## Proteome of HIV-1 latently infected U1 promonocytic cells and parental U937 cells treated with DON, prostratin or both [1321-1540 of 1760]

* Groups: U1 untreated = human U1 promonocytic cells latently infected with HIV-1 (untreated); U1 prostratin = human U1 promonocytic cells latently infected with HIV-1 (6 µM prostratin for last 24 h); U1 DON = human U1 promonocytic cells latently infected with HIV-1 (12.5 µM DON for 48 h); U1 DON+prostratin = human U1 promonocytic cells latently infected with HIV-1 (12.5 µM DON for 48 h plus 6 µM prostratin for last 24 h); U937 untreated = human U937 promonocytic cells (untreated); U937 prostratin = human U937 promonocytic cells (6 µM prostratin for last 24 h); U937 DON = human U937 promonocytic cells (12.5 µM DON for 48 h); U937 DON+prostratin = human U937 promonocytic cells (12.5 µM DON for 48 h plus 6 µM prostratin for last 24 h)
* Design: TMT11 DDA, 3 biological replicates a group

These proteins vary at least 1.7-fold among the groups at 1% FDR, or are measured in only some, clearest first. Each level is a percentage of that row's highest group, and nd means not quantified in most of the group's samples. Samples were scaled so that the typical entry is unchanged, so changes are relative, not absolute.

Gene	Accession	Protein	U1 untreated	U1 prostratin	U1 DON	U1 DON+prostratin	U937 untreated	U937 prostratin	U937 DON	U937 DON+prostratin
RPS13	P62277	Small ribosomal subunit protein uS15	86	84	55	53	100	96	64	62
CMPK2	Q5EBM0	UMP-CMP kinase 2, mitochondrial	68	64	100	81	48	53	67	70
GHITM	Q9H3K2	Growth hormone-inducible transmembrane protein	72	89	57	48	92	100	69	56
PTPRA	P18433	Receptor-type tyrosine-protein phosphatase alpha	61	69	54	50	84	100	81	78
EEF1A2	Q05639	Elongation factor 1-alpha 2	43	42	42	39	81	100	78	79
MYBBP1A	Q9BQG0	Myb-binding protein 1A	100	82	71	70	85	69	63	57
MRPS2	Q9Y399	Small ribosomal subunit protein uS2m	100	68	73	65	47	51	47	49
MYADM	Q96S97	Myeloid-associated differentiation marker	60	51	89	100	49	43	48	60
HMGN4	O00479	High mobility group nucleosome-binding domain-containing protein 4	35	34	52	58	78	61	100	87
RARS2	Q5T160	Probable arginine--tRNA ligase, mitochondrial	66	67	57	59	87	83	100	89
GCA	P28676	Grancalcin	67	59	64	54	89	96	90	100
ZDHHC5	Q9C0B5	Palmitoyltransferase ZDHHC5	87	100	67	73	69	76	57	55
NEU1	Q99519	Sialidase-1	75	100	77	77	43	50	44	43
SLC25A51	Q9H1U9	Mitochondrial nicotinamide adenine dinucleotide transporter SLC25A51	82	79	100	92	48	53	55	61
MCAT	Q8IVS2	Malonyl-CoA-acyl carrier protein transacylase, mitochondrial	62	57	68	69	74	80	98	100
RAPGEF6	Q8TEU7	Rap guanine nucleotide exchange factor 6	49	47	46	56	97	100	84	89
DENND4C	Q5VZ89	DENN domain-containing protein 4C	51	66	61	64	74	87	85	100
ABCA3	Q99758	Phospholipid-transporting ATPase ABCA3	42	39	45	41	82	59	100	59
RNF220	Q5VTB9	E3 ubiquitin-protein ligase RNF220	45	46	43	43	100	86	46	44
H1-10	Q92522	Histone H1.10	100	97	63	68	71	66	60	45
RPL35	P42766	Large ribosomal subunit protein uL29	63	76	49	50	100	84	74	63
DDOST	P39656	Dolichyl-diphosphooligosaccharide--protein glycosyltransferase 48 kDa subunit	72	84	100	92	56	58	92	98
RPL7L1	Q6DKI1	Ribosomal protein uL30-like	52	44	33	33	72	100	45	45
CDCA3	Q99618	Cell division cycle-associated protein 3	81	70	96	100	57	53	61	62
PRAF2	O60831	PRA1 family protein 2	60	61	100	99	52	52	90	100
MPRIP	Q6WCQ1	Myosin phosphatase Rho-interacting protein	58	57	58	100	38	32	33	25
CNK3/IPCEF1	G9CGD6	CNK3/IPCEF1 fusion protein	68	100	84	63	45	53	65	58
THAP11	Q96EK4	THAP domain-containing protein 11	55	62	54	57	100	98	89	87
CSNK1D	P48730	Casein kinase I isoform delta	100	87	71	80	73	78	52	53
CD99	P14209	CD99 antigen	100	86	67	71	63	66	58	54
ACP3	P15309	Prostatic acid phosphatase	41	55	49	49	76	78	100	92
MOSPD2	Q8NHP6	Motile sperm domain-containing protein 2	70	100	77	89	61	52	67	68
RNASET2	O00584	Ribonuclease T2	100	54	79	62	82	72	89	86
ADD3	Q9UEY8	Gamma-adducin	54	54	58	54	82	100	71	69
TRIM26	Q12899	Tripartite motif-containing protein 26	53	65	67	62	72	100	77	95
UXS1	Q8NBZ7	UDP-glucuronic acid decarboxylase 1	100	94	89	94	50	49	62	58
ARL1	P40616	ADP-ribosylation factor-like protein 1	56	67	71	84	81	78	92	100
CDC40	O60508	Pre-mRNA-processing factor 17	62	62	57	55	100	96	77	71
IDE	P14735	Insulin-degrading enzyme	65	74	56	57	96	100	75	78
CTSC	P53634	Dipeptidyl peptidase 1	75	55	67	65	89	78	100	92
VMA12	Q8N511	Vacuolar ATPase assembly protein VMA12	72	85	97	100	55	56	64	57
MTHFSD	Q2M296	Methenyltetrahydrofolate synthase domain-containing protein	60	55	67	66	80	78	100	90
HSBP1	O75506	Heat shock factor-binding protein 1	72	63	51	63	100	72	51	50
CSGALNACT2	Q8N6G5	Chondroitin sulfate N-acetylgalactosaminyltransferase 2	65	88	80	100	53	61	85	92
SMG9	Q9H0W8	Nonsense-mediated mRNA decay factor SMG9	83	100	71	83	73	72	54	57
GCSH	P23434	Glycine cleavage system H protein, mitochondrial	58	55	70	67	80	69	97	100
IFIT1	P09914	Antiviral innate immune response effector IFIT1	74	60	100	81	40	46	50	43
NPC1	O15118	NPC intracellular cholesterol transporter 1	76	100	70	80	55	73	66	81
METTL5	Q9NRN9	rRNA N(6)-adenosine-methyltransferase METTL5	100	78	93	93	59	57	63	55
ATP5PO	P48047	ATP synthase peripheral stalk subunit OSCP, mitochondrial	64	56	73	68	71	75	95	100
NCOA6	Q14686	Nuclear receptor coactivator 6	85	100	98	100	68	78	59	57
KCTD15	Q96SI1	BTB/POZ domain-containing protein KCTD15	98	77	100	94	50	55	64	65
HNRNPR	O43390	Heterogeneous nuclear ribonucleoprotein R	65	52	69	62	68	69	100	97
TWSG1	Q9GZX9	Twisted gastrulation protein homolog 1	95	100	71	71	69	54	61	56
MIS18BP1	Q6P0N0	Mis18-binding protein 1	79	56	100	92	54	44	68	64
LRRC8C	Q8TDW0	Volume-regulated anion channel subunit LRRC8C	57	73	66	73	80	100	90	97
CCDC117	Q8IWD4	Coiled-coil domain-containing protein 117	78	71	55	57	100	94	64	57
RAC2	P15153	Ras-related C3 botulinum toxin substrate 2	56	68	64	65	78	77	100	90
STAT2	P52630	Signal transducer and activator of transcription 2	60	66	55	45	80	100	51	55
VSIR	Q9H7M9	V-type immunoglobulin domain-containing suppressor of T-cell activation	53	100	91	93	96	68	83	73
COPS8	Q99627	COP9 signalosome complex subunit 8	82	59	71	56	80	87	97	100
ZCCHC8	Q6NZY4	Zinc finger CCHC domain-containing protein 8	74	76	61	57	88	100	70	67
MORF4L1	Q9UBU8	Mortality factor 4-like protein 1	60	56	59	55	100	95	78	78
DTWD1	Q8N5C7	tRNA-uridine aminocarboxypropyltransferase 1	34	52	54	52	56	68	87	100
AMDHD2	Q9Y303	N-acetylglucosamine-6-phosphate deacetylase	56	48	69	67	69	86	98	100
HNRNPA0	Q13151	Heterogeneous nuclear ribonucleoprotein A0	63	56	51	48	86	100	79	75
MRPL28	Q13084	Large ribosomal subunit protein bL28m	75	68	59	47	95	100	86	74
USE1	Q9NZ43	Vesicle transport protein USE1	76	83	99	100	67	57	92	94
MRPL9	Q9BYD2	Large ribosomal subunit protein bL9m	100	83	60	53	91	81	76	60
TMEM259	Q4ZIN3	Membralin	66	83	54	56	95	98	94	100
ALG9	Q9H6U8	Alpha-1,2-mannosyltransferase ALG9	53	61	64	65	62	67	96	100
TMEM97	Q5BJF2	Sigma intracellular receptor 2	72	49	91	79	63	59	95	100
TATDN2	Q93075	3'-5' RNA nuclease TATDN2	100	83	77	75	62	61	49	48
CD180	Q99467	CD180 antigen	74	85	94	100	46	51	53	50
IKBKE	Q14164	Inhibitor of nuclear factor kappa-B kinase subunit epsilon	61	100	76	83	48	46	47	45
KIDINS220	Q9ULH0	Kinase D-interacting substrate of 220 kDa	85	100	77	89	65	66	62	57
STX10	O60499	Syntaxin-10	100	88	94	89	86	72	75	57
GNPDA2	Q8TDQ7	Glucosamine-6-phosphate deaminase 2	43	51	44	48	77	100	71	75
NOPCHAP1	Q8N5I9	NOP protein chaperone 1	100	71	58	56	96	63	60	55
MAP3K2	Q9Y2U5	Mitogen-activated protein kinase kinase kinase 2	67	92	84	100	51	61	54	62
CNOT2	Q9NZN8	CCR4-NOT transcription complex subunit 2	100	90	65	63	80	77	55	61
ADGRV1	Q8WXG9	Adhesion G-protein coupled receptor V1	87	66	100	98	61	57	75	79
RPL21	P46778	Large ribosomal subunit protein eL21	100	95	65	65	67	51	55	49
GIPC1	O14908	PDZ domain-containing protein GIPC1	80	100	77	69	58	53	52	50
DCAF13	Q9NV06	DDB1- and CUL4-associated factor 13	100	72	55	57	73	65	50	42
UBA7	P41226	Ubiquitin-like modifier-activating enzyme 7	56	58	78	80	94	91	100	97
SLC44A1	Q8WWI5	Choline transporter-like protein 1	100	99	92	90	61	50	66	47
GIMAP1	Q8WWP7	GTPase IMAP family member 1	50	64	75	76	64	78	100	97
PGRMC2	O15173	Membrane-associated progesterone receptor component 2	43	39	55	55	81	73	96	100
ZNF609	O15014	Zinc finger protein 609	67	61	58	61	100	84	67	56
VDAC2	P45880	Non-selective voltage-gated ion channel VDAC2	60	57	56	56	81	72	100	89
EPHX1	P07099	Epoxide hydrolase 1	39	70	98	92	69	66	82	100
PLD3	Q8IV08	5'-3' exonuclease PLD3	64	65	57	58	93	100	70	86
SSBP3	Q9BWW4	Single-stranded DNA-binding protein 3	62	79	47	52	100	73	65	56
RCCD1	A6NED2	RCC1 domain-containing protein 1	79	57	68	64	100	90	94	90
KCTD5	Q9NXV2	BTB/POZ domain-containing protein KCTD5	73	96	52	58	92	100	82	89
HECTD4	Q9Y4D8	Probable E3 ubiquitin-protein ligase HECTD4	51	49	90	100	32	29	34	62
RPL38	P63173	Large ribosomal subunit protein eL38	62	57	49	49	58	100	54	52
TLR2	O60603	Toll-like receptor 2	61	100	60	55	43	64	50	48
NR3C1	P04150	Glucocorticoid receptor	70	100	68	77	59	68	55	57
ZNF830	Q96NB3	Zinc finger protein 830	61	57	50	48	100	89	70	65
ECSIT	Q9BQ95	Evolutionarily conserved signaling intermediate in Toll pathway, mitochondrial	64	57	68	67	90	82	98	100
CARD9	Q9H257	Caspase recruitment domain-containing protein 9	68	57	78	69	78	62	100	82
IGFBP2	P18065	Insulin-like growth factor-binding protein 2	60	63	60	54	100	46	42	45
PLEKHO2	Q8TD55	Pleckstrin homology domain-containing family O member 2	55	100	75	77	58	80	76	92
OTULIN	Q96BN8	Ubiquitin thioesterase otulin	53	60	61	67	82	94	99	100
DDX19B	Q9UMR2	ATP-dependent RNA helicase DDX19B	59	45	48	51	86	100	66	63
DENR	O43583	Density-regulated protein	55	64	75	80	77	90	99	100
CAMK2A	Q9UQM7	Calcium/calmodulin-dependent protein kinase type II subunit alpha	81	55	99	91	81	93	99	100
DNAJC25	Q9H1X3	DnaJ homolog subfamily C member 25	100	80	93	96	54	55	68	68
DBI	P07108	Acyl-CoA-binding protein	89	93	85	100	68	67	57	62
ZNF106	Q9H2Y7	Zinc finger protein 106	79	74	68	68	100	91	54	43
FBXO3	Q9UK99	F-box only protein 3	99	100	75	82	91	81	57	59
WDSUB1	Q8N9V3	WD repeat, SAM and U-box domain-containing protein 1	93	92	100	97	57	63	67	61
MAF1	Q9H063	Repressor of RNA polymerase III transcription MAF1 homolog	94	92	75	74	98	100	48	54
ZDHHC17	Q8IUH5	Palmitoyltransferase ZDHHC17	47	92	96	87	44	47	71	100
WIZ	O95785	Protein Wiz	94	76	100	90	70	57	73	65
TOR1AIP2	Q8NFQ8	Torsin-1A-interacting protein 2	87	100	81	82	59	63	52	60
RBM28	Q9NW13	RNA-binding protein 28	89	68	51	48	100	73	65	57
PTPN9	P43378	Tyrosine-protein phosphatase non-receptor type 9	54	65	61	60	82	100	88	87
SYTL1	Q8IYJ3	Synaptotagmin-like protein 1	61	53	73	71	74	92	100	96
ADGRE2	Q9UHX3	Adhesion G protein-coupled receptor E2	44	78	50	49	100	78	74	67
BCL2	P10415	Apoptosis regulator Bcl-2	47	47	59	55	72	94	93	100
IQGAP3	Q86VI3	Ras GTPase-activating-like protein IQGAP3	79	100	85	88	62	75	54	65
TMEM43	Q9BTV4	Transmembrane protein 43	73	77	85	85	56	63	100	90
PTCD1	O75127	Pentatricopeptide repeat-containing protein 1, mitochondrial	100	74	65	56	78	61	61	61
ALDH3B1	P43353	Aldehyde dehydrogenase family 3 member B1	92	66	100	89	62	46	67	54
XYLB	O75191	Xylulose kinase	95	84	98	100	52	57	58	55
CCDC92	Q53HC0	Coiled-coil domain-containing protein 92	90	93	100	95	58	65	56	63
TMEM41B	Q5BJD5	Transmembrane protein 41B	61	96	87	100	52	57	70	73
RPL37A	P61513	Large ribosomal subunit protein eL43	80	100	57	57	81	60	71	56
ANKRD54	Q6NXT1	Ankyrin repeat domain-containing protein 54	67	57	74	72	83	74	100	93
EHHADH	Q08426	Peroxisomal bifunctional enzyme	78	79	98	100	57	63	70	70
SP140L	Q9H930	Nuclear body protein SP140-like protein	69	82	91	100	55	52	61	59
CYLD	Q9NQC7	Ubiquitin carboxyl-terminal hydrolase CYLD	54	82	54	51	80	100	63	65
PHPT1	Q9NRX4	14 kDa phosphohistidine phosphatase	100	97	87	87	73	53	75	70
RPL8	P62917	Large ribosomal subunit protein uL2	69	78	54	53	100	87	72	71
RPS16	P62249	Small ribosomal subunit protein uS9	100	96	74	72	77	67	66	53
MFSD6	Q6ZSS7	Major facilitator superfamily domain-containing protein 6	87	100	92	95	64	68	60	56
RPP25L	Q8N5L8	Ribonuclease P protein subunit p25-like protein	100	66	80	70	55	53	54	47
DSTN	P60981	Destrin	65	59	57	54	79	100	87	86
NFYA	P23511	Nuclear transcription factor Y subunit alpha	41	54	49	53	100	92	76	80
UTP18	Q9Y5J1	U3 small nucleolar RNA-associated protein 18 homolog	100	78	54	56	97	81	68	58
NECTIN2	Q92692	Nectin-2	99	100	73	87	61	51	53	65
NDUFA3	O95167	NADH dehydrogenase [ubiquinone] 1 alpha subcomplex subunit 3	71	76	55	51	84	100	88	97
IRAK3	Q9Y616	Interleukin-1 receptor-associated kinase 3	79	69	62	56	76	100	54	62
KRIT1	O00522	Krev interaction trapped protein 1	92	98	97	100	57	59	51	55
MRPL34	Q9BQ48	Large ribosomal subunit protein bL34m	100	85	65	67	82	82	57	52
CLEC12A	Q5QGZ9	C-type lectin domain family 12 member A	43	61	47	48	75	100	67	74
TPI1	P60174	Triosephosphate isomerase	100	81	67	57	93	82	71	66
H4C1	P62805	Histone H4	31	25	61	64	45	44	100	86
PYROXD1	Q8WU10	Pyridine nucleotide-disulfide oxidoreductase domain-containing protein 1	100	94	79	71	79	66	67	54
BSDC1	Q9NW68	BSD domain-containing protein 1	63	100	77	84	75	89	56	60
ATP11A	P98196	Phospholipid-transporting ATPase IH	80	100	75	77	54	64	68	66
DDX39A	O00148	ATP-dependent RNA helicase DDX39A	100	98	94	96	67	57	63	58
KIF23	Q02241	Kinesin-like protein KIF23	55	62	82	88	68	63	100	96
ATP6V1F	Q16864	V-type proton ATPase subunit F	88	100	91	93	71	76	56	59
SLC38A2	Q96QD8	Sodium-coupled neutral amino acid symporter 2	65	55	56	52	100	81	78	68
RAB22A	Q9UL26	Ras-related protein Rab-22A	51	76	66	72	68	88	87	100
CDIPT	O14735	CDP-diacylglycerol--inositol 3-phosphatidyltransferase	80	75	96	100	47	52	56	62
BDH2	Q9BUT1	Dehydrogenase/reductase SDR family member 6	61	59	89	100	56	67	85	88
MZT2B	Q6NZ67	Mitotic-spindle organizing protein 2B	76	65	44	40	100	97	92	86
RGS18	Q9NS28	Regulator of G-protein signaling 18	84	55	100	72	64	80	75	89
ZNF451	Q9Y4E5	E3 SUMO-protein ligase ZNF451	100	74	58	56	86	70	61	65
MYO5A	Q9Y4I1	Unconventional myosin-Va	57	76	63	68	88	100	89	89
CORO1B	Q9BR76	Coronin-1B	79	100	85	82	48	53	59	63
TSPO	P30536	Translocator protein	64	52	90	93	69	66	91	100
LPCAT4	Q643R3	Lysophospholipid acyltransferase LPCAT4	57	48	61	63	67	80	92	100
DEGS1	O15121	Sphingolipid delta(4)-desaturase DES1	57	100	69	69	49	52	52	68
IGFBP7	Q16270	Insulin-like growth factor-binding protein 7	96	39	76	67	100	47	71	47
CDC7	O00311	Cell division cycle 7-related protein kinase	91	63	96	100	66	52	81	67
TOP2B	Q02880	DNA topoisomerase 2-beta	61	45	100	98	43	41	82	66
TMA7	Q9Y2S6	Translation machinery-associated protein 7	94	100	73	86	76	77	55	57
VDAC3	Q9Y277	Non-selective voltage-gated ion channel VDAC3	100	96	81	82	59	53	73	73
ATG13	O75143	Autophagy-related protein 13	56	73	72	100	34	41	35	41
PMS2	P54278	Mismatch repair endonuclease PMS2	72	57	78	66	100	81	90	71
NDUFA8	P51970	NADH dehydrogenase [ubiquinone] 1 alpha subcomplex subunit 8	100	69	65	54	87	88	88	98
TSPAN14	Q8NG11	Tetraspanin-14	100	69	77	78	61	55	77	69
OTULINL	Q9NUU6	Inactive ubiquitin thioesterase OTULINL	77	65	100	95	56	59	70	71
CLK1	P49759	Dual specificity protein kinase CLK1	54	72	78	87	70	75	94	100
E2F4	Q16254	Transcription factor E2F4	100	93	78	75	78	67	60	55
RPL3	P39023	Large ribosomal subunit protein uL3	100	92	71	66	84	75	64	55
ABCB8	Q9NUT2	Mitochondrial potassium channel ATP-binding subunit	89	87	100	97	56	61	78	77
PTDSS2	Q9BVG9	Phosphatidylserine synthase 2	84	72	97	100	57	59	81	79
PLEKHA2	Q9HB19	Pleckstrin homology domain-containing family A member 2	77	100	93	97	54	68	61	69
SURF1	Q15526	Surfeit locus protein 1	50	48	75	72	57	49	100	82
PET100	P0DJ07	Protein PET100 homolog, mitochondrial	88	100	78	85	56	66	58	66
ATP5F1E	P56381	ATP synthase F(1) complex subunit epsilon, mitochondrial	45	49	59	52	85	80	100	95
KBTBD2	Q8IY47	Kelch repeat and BTB domain-containing protein 2	77	100	78	86	54	77	56	66
H1-5	P16401	Histone H1.5	86	75	100	94	46	38	98	71
COQ8B	Q96D53	Atypical kinase COQ8B, mitochondrial	100	83	86	81	81	86	57	50
TRPV2	Q9Y5S1	Transient receptor potential cation channel subfamily V member 2	53	100	62	62	52	58	61	54
PDSS2	Q86YH6	All trans-polyprenyl-diphosphate synthase PDSS2	60	55	66	59	88	100	85	93
UBA52	P62987	Ubiquitin-ribosomal protein eL40 fusion protein	62	71	45	55	100	85	82	76
MGAT5	Q09328	Alpha-1,6-mannosylglycoprotein 6-beta-N-acetylglucosaminyltransferase A	86	100	91	95	54	70	70	81
DMAC2	Q9NW81	Distal membrane-arm assembly complex protein 2	63	58	56	47	86	91	100	100
HMX3	A6NHT5	Homeobox protein HMX3	53	56	53	55	100	76	98	65
POLG2	Q9UHN1	DNA polymerase subunit gamma-2	64	53	80	71	72	69	90	100
IRAG2	Q12912	Inositol 1,4,5-triphosphate receptor associated 2	70	52	73	79	68	80	93	100
CYB5B	O43169	Cytochrome b5 type B	54	56	74	77	64	61	90	100
GALNS	P34059	N-acetylgalactosamine-6-sulfatase	100	77	82	87	56	56	60	64
ZFYVE1	Q9HBF4	Zinc finger FYVE domain-containing protein 1	81	84	94	100	56	55	63	58
CHCHD5	Q9BSY4	Coiled-coil-helix-coiled-coil-helix domain-containing protein 5	93	79	69	57	100	97	68	61
WASHC2A	Q641Q2	WASH complex subunit 2A	53	70	69	66	93	100	75	80
MYO1C	O00159	Unconventional myosin-Ic	86	85	88	100	55	48	58	65
HMGN5	P82970	High mobility group nucleosome-binding domain-containing protein 5	63	61	54	57	97	100	76	81
KIAA0930	Q6ICG6	Uncharacterized protein KIAA0930	78	67	60	57	100	84	74	72
RPL31	P62899	Large ribosomal subunit protein eL31	88	100	68	70	82	81	62	58
PLEKHF1	Q96S99	Pleckstrin homology domain-containing family F member 1	46	62	39	39	46	56	76	100
TRPM7	Q96QT4	Transient receptor potential cation channel subfamily M member 7	51	71	64	68	71	100	76	92
CHP1	Q99653	Calcineurin B homologous protein 1	63	100	68	77	58	61	67	71
CCND3	P30281	G1/S-specific cyclin-D3	71	76	69	54	100	82	73	66
CLEC5A	Q9NY25	C-type lectin domain family 5 member A	55	100	56	55	48	56	55	57
MTHFS	P49914	5-formyltetrahydrofolate cyclo-ligase	58	75	69	69	56	52	100	85
RETREG3	Q86VR2	Reticulophagy regulator 3	52	69	52	53	80	100	91	96
ADAT2	Q7Z6V5	tRNA-specific adenosine deaminase 2	70	56	64	53	84	75	90	100
TCAF1	Q9Y4C2	TRPM8 channel-associated factor 1	100	74	72	75	41	42	41	33
TGFBR1	P36897	TGF-beta receptor type-1	86	71	100	82	54	79	68	87
IFT57	Q9NWB7	Intraflagellar transport protein 57 homolog	81	89	100	98	52	70	61	65
AKAP13	Q12802	A-kinase anchor protein 13	39	48	44	49	62	100	54	62